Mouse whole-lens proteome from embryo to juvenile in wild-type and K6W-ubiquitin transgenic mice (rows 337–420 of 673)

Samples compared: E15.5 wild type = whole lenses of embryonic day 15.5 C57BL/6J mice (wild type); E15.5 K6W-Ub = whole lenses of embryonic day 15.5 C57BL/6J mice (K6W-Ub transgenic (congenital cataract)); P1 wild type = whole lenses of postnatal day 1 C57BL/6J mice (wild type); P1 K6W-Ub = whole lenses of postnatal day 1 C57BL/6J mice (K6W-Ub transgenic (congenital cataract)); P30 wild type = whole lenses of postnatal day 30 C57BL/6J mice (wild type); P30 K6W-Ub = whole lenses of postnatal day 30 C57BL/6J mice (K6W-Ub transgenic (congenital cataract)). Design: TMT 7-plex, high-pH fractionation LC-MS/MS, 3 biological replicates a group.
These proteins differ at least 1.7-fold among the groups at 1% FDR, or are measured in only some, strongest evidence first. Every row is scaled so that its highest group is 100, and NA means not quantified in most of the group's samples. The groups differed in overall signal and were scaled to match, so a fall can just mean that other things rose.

  Uap1l1, UDP-N-acetylhexosamine pyrophosphorylase-like protein 1	E15.5 wild type = 48, E15.5 K6W-Ub = 54, P1 wild type = 52, P1 K6W-Ub = 83, P30 wild type = 89, P30 K6W-Ub = 100
  Maged1, Melanoma-associated antigen D1	E15.5 wild type = 58, E15.5 K6W-Ub = 53, P1 wild type = 69, P1 K6W-Ub = 53, P30 wild type = 100, P30 K6W-Ub = 70
  Ewsr1, RNA-binding protein EWS	E15.5 wild type = 93, E15.5 K6W-Ub = 100, P1 wild type = 66, P1 K6W-Ub = 76, P30 wild type = 40, P30 K6W-Ub = 45
  Mcm6, DNA replication licensing factor MCM6	E15.5 wild type = 81, E15.5 K6W-Ub = 100, P1 wild type = 48, P1 K6W-Ub = 48, P30 wild type = 61, P30 K6W-Ub = 48
  Wdr1, WD repeat-containing protein 1	E15.5 wild type = 60, E15.5 K6W-Ub = 56, P1 wild type = 84, P1 K6W-Ub = 89, P30 wild type = 100, P30 K6W-Ub = 100
  Rplp2, Large ribosomal subunit protein P2	E15.5 wild type = 100, E15.5 K6W-Ub = 85, P1 wild type = 92, P1 K6W-Ub = 77, P30 wild type = 55, P30 K6W-Ub = 51
  Sod2, Superoxide dismutase [Mn], mitochondrial	E15.5 wild type = 48, E15.5 K6W-Ub = 57, P1 wild type = 62, P1 K6W-Ub = 67, P30 wild type = 91, P30 K6W-Ub = 100
  Eef1b, Elongation factor 1-beta	E15.5 wild type = 100, E15.5 K6W-Ub = 87, P1 wild type = 98, P1 K6W-Ub = 77, P30 wild type = 55, P30 K6W-Ub = 56
  Msh6, DNA mismatch repair protein Msh6	E15.5 wild type = 93, E15.5 K6W-Ub = 100, P1 wild type = 59, P1 K6W-Ub = 59, P30 wild type = 54, P30 K6W-Ub = 56
  Tkt, Transketolase	E15.5 wild type = 54, E15.5 K6W-Ub = 49, P1 wild type = 70, P1 K6W-Ub = 72, P30 wild type = 92, P30 K6W-Ub = 100
  Cpsf7, Cleavage and polyadenylation specificity factor subunit 7	E15.5 wild type = 86, E15.5 K6W-Ub = 100, P1 wild type = 62, P1 K6W-Ub = 77, P30 wild type = 50, P30 K6W-Ub = 66
  Ssr2, Translocon-associated protein subunit beta	E15.5 wild type = 98, E15.5 K6W-Ub = 100, P1 wild type = 74, P1 K6W-Ub = 95, P30 wild type = 44, P30 K6W-Ub = 52
  Rps18, Small ribosomal subunit protein uS13	E15.5 wild type = 100, E15.5 K6W-Ub = 91, P1 wild type = 87, P1 K6W-Ub = 76, P30 wild type = 52, P30 K6W-Ub = 52
  Erh, Enhancer of rudimentary homolog	E15.5 wild type = 84, E15.5 K6W-Ub = 100, P1 wild type = 63, P1 K6W-Ub = 86, P30 wild type = 53, P30 K6W-Ub = 59
  Spr, Sepiapterin reductase	E15.5 wild type = 55, E15.5 K6W-Ub = 51, P1 wild type = 67, P1 K6W-Ub = 65, P30 wild type = 88, P30 K6W-Ub = 100
  Ctsd, Cathepsin D	E15.5 wild type = 56, E15.5 K6W-Ub = 59, P1 wild type = 69, P1 K6W-Ub = 100, P30 wild type = 38, P30 K6W-Ub = 55
  Ubxn1, UBX domain-containing protein 1	E15.5 wild type = 50, E15.5 K6W-Ub = 48, P1 wild type = 63, P1 K6W-Ub = 53, P30 wild type = 100, P30 K6W-Ub = 71
  P4ha1, Prolyl 4-hydroxylase subunit alpha-1	E15.5 wild type = 91, E15.5 K6W-Ub = 100, P1 wild type = 80, P1 K6W-Ub = 70, P30 wild type = 58, P30 K6W-Ub = 54
  Nxn, Nucleoredoxin	E15.5 wild type = 49, E15.5 K6W-Ub = 47, P1 wild type = 67, P1 K6W-Ub = 59, P30 wild type = 92, P30 K6W-Ub = 100
  Slc4a1, Band 3 anion transport protein	E15.5 wild type = 99, E15.5 K6W-Ub = 100, P1 wild type = 44, P1 K6W-Ub = 42, P30 wild type = 52, P30 K6W-Ub = 54
  Akr1b1, Aldo-keto reductase family 1 member B1	E15.5 wild type = 55, E15.5 K6W-Ub = 55, P1 wild type = 59, P1 K6W-Ub = 59, P30 wild type = 82, P30 K6W-Ub = 100
  Folr1, Folate receptor alpha	E15.5 wild type = 39, E15.5 K6W-Ub = 44, P1 wild type = 63, P1 K6W-Ub = 79, P30 wild type = 96, P30 K6W-Ub = 100
  Sf3b5, Splicing factor 3B subunit 5	E15.5 wild type = 40, E15.5 K6W-Ub = 41, P1 wild type = 44, P1 K6W-Ub = 40, P30 wild type = 100, P30 K6W-Ub = 46
  Arfgap3/Arfgap2, ADP-ribosylation factor GTPase-activating protein 3	E15.5 wild type = 50, E15.5 K6W-Ub = 49, P1 wild type = 45, P1 K6W-Ub = 60, P30 wild type = 100, P30 K6W-Ub = 81
  Pcbd2, Pterin-4-alpha-carbinolamine dehydratase 2	E15.5 wild type = 57, E15.5 K6W-Ub = 46, P1 wild type = 69, P1 K6W-Ub = 52, P30 wild type = 100, P30 K6W-Ub = 96
  Ndufb5, NADH dehydrogenase [ubiquinone] 1 beta subcomplex subunit 5, mitochondrial	E15.5 wild type = 58, E15.5 K6W-Ub = 58, P1 wild type = 84, P1 K6W-Ub = 74, P30 wild type = 100, P30 K6W-Ub = 100
  Morf4l2, Mortality factor 4-like protein 2	E15.5 wild type = 62, E15.5 K6W-Ub = 64, P1 wild type = 46, P1 K6W-Ub = 100, P30 wild type = 77, P30 K6W-Ub = 60
  Exosc9, Exosome complex component RRP45	E15.5 wild type = 78, E15.5 K6W-Ub = 100, P1 wild type = 62, P1 K6W-Ub = 80, P30 wild type = 40, P30 K6W-Ub = 39
  Gapdh, Glyceraldehyde-3-phosphate dehydrogenase	E15.5 wild type = 59, E15.5 K6W-Ub = 57, P1 wild type = 84, P1 K6W-Ub = 70, P30 wild type = 85, P30 K6W-Ub = 100
  Nrcam, Neuronal cell adhesion molecule	E15.5 wild type = 66, E15.5 K6W-Ub = 50, P1 wild type = 100, P1 K6W-Ub = 74, P30 wild type = 80, P30 K6W-Ub = 86
  Rps12, Small ribosomal subunit protein eS12	E15.5 wild type = 100, E15.5 K6W-Ub = 83, P1 wild type = 89, P1 K6W-Ub = 80, P30 wild type = 53, P30 K6W-Ub = 62
  Ap2s1, AP-2 complex subunit sigma	E15.5 wild type = 52, E15.5 K6W-Ub = 53, P1 wild type = 67, P1 K6W-Ub = 63, P30 wild type = 95, P30 K6W-Ub = 100
  Cbr1, Carbonyl reductase [NADPH] 1	E15.5 wild type = 56, E15.5 K6W-Ub = 55, P1 wild type = 75, P1 K6W-Ub = 69, P30 wild type = 99, P30 K6W-Ub = 100
  Lsamp, Limbic system-associated membrane protein	E15.5 wild type = 67, E15.5 K6W-Ub = 50, P1 wild type = 100, P1 K6W-Ub = 57, P30 wild type = 100, P30 K6W-Ub = 96
  Cpt1a, Carnitine O-palmitoyltransferase 1, liver isoform	E15.5 wild type = 53, E15.5 K6W-Ub = 51, P1 wild type = 71, P1 K6W-Ub = 65, P30 wild type = 100, P30 K6W-Ub = 80
  Atp5f1b, ATP synthase F(1) complex catalytic subunit beta, mitochondrial	E15.5 wild type = 99, E15.5 K6W-Ub = 100, P1 wild type = 82, P1 K6W-Ub = 96, P30 wild type = 46, P30 K6W-Ub = 55
  Amph, Amphiphysin	E15.5 wild type = 59, E15.5 K6W-Ub = 54, P1 wild type = 78, P1 K6W-Ub = 79, P30 wild type = 95, P30 K6W-Ub = 100
  Flot2, Flotillin-2	E15.5 wild type = 48, E15.5 K6W-Ub = 52, P1 wild type = 62, P1 K6W-Ub = 55, P30 wild type = 99, P30 K6W-Ub = 100
  Phgdh, D-3-phosphoglycerate dehydrogenase	E15.5 wild type = 75, E15.5 K6W-Ub = 69, P1 wild type = 66, P1 K6W-Ub = 56, P30 wild type = 82, P30 K6W-Ub = 100
  Ubap2l, Ubiquitin-associated protein 2-like	E15.5 wild type = 100, E15.5 K6W-Ub = 97, P1 wild type = 72, P1 K6W-Ub = 69, P30 wild type = 49, P30 K6W-Ub = 58
  Chmp1b1, Charged multivesicular body protein 1B1	E15.5 wild type = 87, E15.5 K6W-Ub = 100, P1 wild type = 80, P1 K6W-Ub = 90, P30 wild type = 48, P30 K6W-Ub = 85
  Scamp4, Secretory carrier-associated membrane protein 4	E15.5 wild type = 96, E15.5 K6W-Ub = 96, P1 wild type = 96, P1 K6W-Ub = 100, P30 wild type = 52, P30 K6W-Ub = 52
  Marcks, Myristoylated alanine-rich C-kinase substrate	E15.5 wild type = 100, E15.5 K6W-Ub = 97, P1 wild type = 54, P1 K6W-Ub = 69, P30 wild type = 47, P30 K6W-Ub = 68
  Dkk3, Dickkopf-related protein 3	E15.5 wild type = 49, E15.5 K6W-Ub = 45, P1 wild type = 94, P1 K6W-Ub = 100, P30 wild type = 43, P30 K6W-Ub = 52
  Camk2d, Calcium/calmodulin-dependent protein kinase type II subunit delta	E15.5 wild type = 44, E15.5 K6W-Ub = 50, P1 wild type = 64, P1 K6W-Ub = 71, P30 wild type = 78, P30 K6W-Ub = 100
  Hnrnpa1, Heterogeneous nuclear ribonucleoprotein A1	E15.5 wild type = 91, E15.5 K6W-Ub = 100, P1 wild type = 63, P1 K6W-Ub = 72, P30 wild type = 46, P30 K6W-Ub = 51
  Ptges3, Prostaglandin E synthase 3	E15.5 wild type = 100, E15.5 K6W-Ub = 89, P1 wild type = 90, P1 K6W-Ub = 86, P30 wild type = 51, P30 K6W-Ub = 60
  Emd, Emerin	E15.5 wild type = 100, E15.5 K6W-Ub = 72, P1 wild type = 62, P1 K6W-Ub = 46, P30 wild type = 54, P30 K6W-Ub = 64
  Actbl2/Actb/Acta2/…, Beta-actin-like protein 2	E15.5 wild type = 56, E15.5 K6W-Ub = 62, P1 wild type = 62, P1 K6W-Ub = 84, P30 wild type = 66, P30 K6W-Ub = 100
  Slc2a1, Solute carrier family 2, facilitated glucose transporter member 1	E15.5 wild type = 90, E15.5 K6W-Ub = 100, P1 wild type = 88, P1 K6W-Ub = 97, P30 wild type = 43, P30 K6W-Ub = 53
  Snrpa, U1 small nuclear ribonucleoprotein A	E15.5 wild type = 100, E15.5 K6W-Ub = 97, P1 wild type = 75, P1 K6W-Ub = 80, P30 wild type = 48, P30 K6W-Ub = 47
  Mcm3, DNA replication licensing factor MCM3	E15.5 wild type = 85, E15.5 K6W-Ub = 100, P1 wild type = 54, P1 K6W-Ub = 53, P30 wild type = 68, P30 K6W-Ub = 53
  Eif2b4, Translation initiation factor eIF2B subunit delta	E15.5 wild type = 50, E15.5 K6W-Ub = 50, P1 wild type = 58, P1 K6W-Ub = 59, P30 wild type = 100, P30 K6W-Ub = 76
  Rps29, Small ribosomal subunit protein uS14	E15.5 wild type = 100, E15.5 K6W-Ub = 97, P1 wild type = 99, P1 K6W-Ub = 98, P30 wild type = 53, P30 K6W-Ub = 52
  Kpna2, Importin subunit alpha-1	E15.5 wild type = 94, E15.5 K6W-Ub = 100, P1 wild type = 53, P1 K6W-Ub = 67, P30 wild type = 66, P30 K6W-Ub = 77
  Fis1, Mitochondrial fission 1 protein	E15.5 wild type = 100, E15.5 K6W-Ub = 89, P1 wild type = 98, P1 K6W-Ub = 95, P30 wild type = 51, P30 K6W-Ub = 64
  Rexo2, Oligoribonuclease, mitochondrial	E15.5 wild type = 49, E15.5 K6W-Ub = 47, P1 wild type = 71, P1 K6W-Ub = 70, P30 wild type = 72, P30 K6W-Ub = 100
  Lrrc20, Leucine-rich repeat-containing protein 20	E15.5 wild type = 62, E15.5 K6W-Ub = 46, P1 wild type = 100, P1 K6W-Ub = 70, P30 wild type = 91, P30 K6W-Ub = 91
  Npepps, Puromycin-sensitive aminopeptidase	E15.5 wild type = 57, E15.5 K6W-Ub = 58, P1 wild type = 71, P1 K6W-Ub = 75, P30 wild type = 100, P30 K6W-Ub = 100
  Anp32b/Anp32a, Acidic leucine-rich nuclear phosphoprotein 32 family member B	E15.5 wild type = 96, E15.5 K6W-Ub = 100, P1 wild type = 79, P1 K6W-Ub = 77, P30 wild type = 55, P30 K6W-Ub = 62
  Prelid1, PRELI domain-containing protein 1, mitochondrial	E15.5 wild type = 53, E15.5 K6W-Ub = 53, P1 wild type = 68, P1 K6W-Ub = 72, P30 wild type = 85, P30 K6W-Ub = 100
  Purb, Transcriptional regulator protein Pur-beta	E15.5 wild type = 58, E15.5 K6W-Ub = 58, P1 wild type = 70, P1 K6W-Ub = 72, P30 wild type = 100, P30 K6W-Ub = 100
  Rap2b, Ras-related protein Rap-2b	E15.5 wild type = 62, E15.5 K6W-Ub = 56, P1 wild type = 55, P1 K6W-Ub = 48, P30 wild type = 96, P30 K6W-Ub = 100
  Luc7l2, Putative RNA-binding protein Luc7-like 2	E15.5 wild type = 86, E15.5 K6W-Ub = 100, P1 wild type = 73, P1 K6W-Ub = 64, P30 wild type = 55, P30 K6W-Ub = 49
  Atp5pf, ATP synthase peripheral stalk subunit F6, mitochondrial	E15.5 wild type = 100, E15.5 K6W-Ub = 95, P1 wild type = 78, P1 K6W-Ub = 88, P30 wild type = 43, P30 K6W-Ub = 52
  Mif, Macrophage migration inhibitory factor	E15.5 wild type = 62, E15.5 K6W-Ub = 52, P1 wild type = 100, P1 K6W-Ub = 87, P30 wild type = 74, P30 K6W-Ub = 82
  Spon1, Spondin-1	E15.5 wild type = 52, E15.5 K6W-Ub = 45, P1 wild type = 72, P1 K6W-Ub = 66, P30 wild type = 80, P30 K6W-Ub = 100
  Mcm7, DNA replication licensing factor MCM7	E15.5 wild type = 96, E15.5 K6W-Ub = 100, P1 wild type = 53, P1 K6W-Ub = 56, P30 wild type = 66, P30 K6W-Ub = 54
  Sorbs1, Sorbin and SH3 domain-containing protein 1	E15.5 wild type = 53, E15.5 K6W-Ub = 49, P1 wild type = 67, P1 K6W-Ub = 51, P30 wild type = 100, P30 K6W-Ub = 76
  Asap1, Arf-GAP with SH3 domain, ANK repeat and PH domain-containing protein 1	E15.5 wild type = 75, E15.5 K6W-Ub = 60, P1 wild type = 77, P1 K6W-Ub = 51, P30 wild type = 100, P30 K6W-Ub = 78
  Tom1, Target of Myb1 membrane trafficking protein	E15.5 wild type = 63, E15.5 K6W-Ub = 51, P1 wild type = 72, P1 K6W-Ub = 59, P30 wild type = 100, P30 K6W-Ub = 73
  Fam114a1, Protein Noxp20	E15.5 wild type = 67, E15.5 K6W-Ub = 46, P1 wild type = 100, P1 K6W-Ub = 63, P30 wild type = 90, P30 K6W-Ub = 74
  Rabep1, Rab GTPase-binding effector protein 1	E15.5 wild type = 52, E15.5 K6W-Ub = 48, P1 wild type = 60, P1 K6W-Ub = 61, P30 wild type = 100, P30 K6W-Ub = 91
  Tspan14, Tetraspanin-14	E15.5 wild type = 81, E15.5 K6W-Ub = 62, P1 wild type = 91, P1 K6W-Ub = 50, P30 wild type = 100, P30 K6W-Ub = 75
  Hadha, Trifunctional enzyme subunit alpha, mitochondrial	E15.5 wild type = 100, E15.5 K6W-Ub = 98, P1 wild type = 78, P1 K6W-Ub = 79, P30 wild type = 52, P30 K6W-Ub = 58
  Slc25a5, ADP/ATP translocase 2	E15.5 wild type = 96, E15.5 K6W-Ub = 100, P1 wild type = 85, P1 K6W-Ub = 82, P30 wild type = 51, P30 K6W-Ub = 48
  Asrgl1, Isoaspartyl peptidase/L-asparaginase	E15.5 wild type = 59, E15.5 K6W-Ub = 58, P1 wild type = 71, P1 K6W-Ub = 68, P30 wild type = 93, P30 K6W-Ub = 100
  Gstm6, Glutathione S-transferase Mu 6	E15.5 wild type = 55, E15.5 K6W-Ub = 55, P1 wild type = 79, P1 K6W-Ub = 87, P30 wild type = 86, P30 K6W-Ub = 100
  Ythdf3, YTH domain-containing family protein 3	E15.5 wild type = 93, E15.5 K6W-Ub = 100, P1 wild type = 69, P1 K6W-Ub = 81, P30 wild type = 55, P30 K6W-Ub = 57
  Sod1, Superoxide dismutase [Cu-Zn]	E15.5 wild type = 58, E15.5 K6W-Ub = 54, P1 wild type = 64, P1 K6W-Ub = 65, P30 wild type = 74, P30 K6W-Ub = 100
  Pkm, Pyruvate kinase PKM	E15.5 wild type = 57, E15.5 K6W-Ub = 59, P1 wild type = 79, P1 K6W-Ub = 86, P30 wild type = 80, P30 K6W-Ub = 100
  Pfn2, Profilin-2	E15.5 wild type = 53, E15.5 K6W-Ub = 58, P1 wild type = 67, P1 K6W-Ub = 70, P30 wild type = 86, P30 K6W-Ub = 100
  Tfam, Transcription factor A, mitochondrial	E15.5 wild type = 100, E15.5 K6W-Ub = 98, P1 wild type = 69, P1 K6W-Ub = 71, P30 wild type = 55, P30 K6W-Ub = 56
  Rpl29, Large ribosomal subunit protein eL29	E15.5 wild type = 92, E15.5 K6W-Ub = 100, P1 wild type = 96, P1 K6W-Ub = 79, P30 wild type = 71, P30 K6W-Ub = 41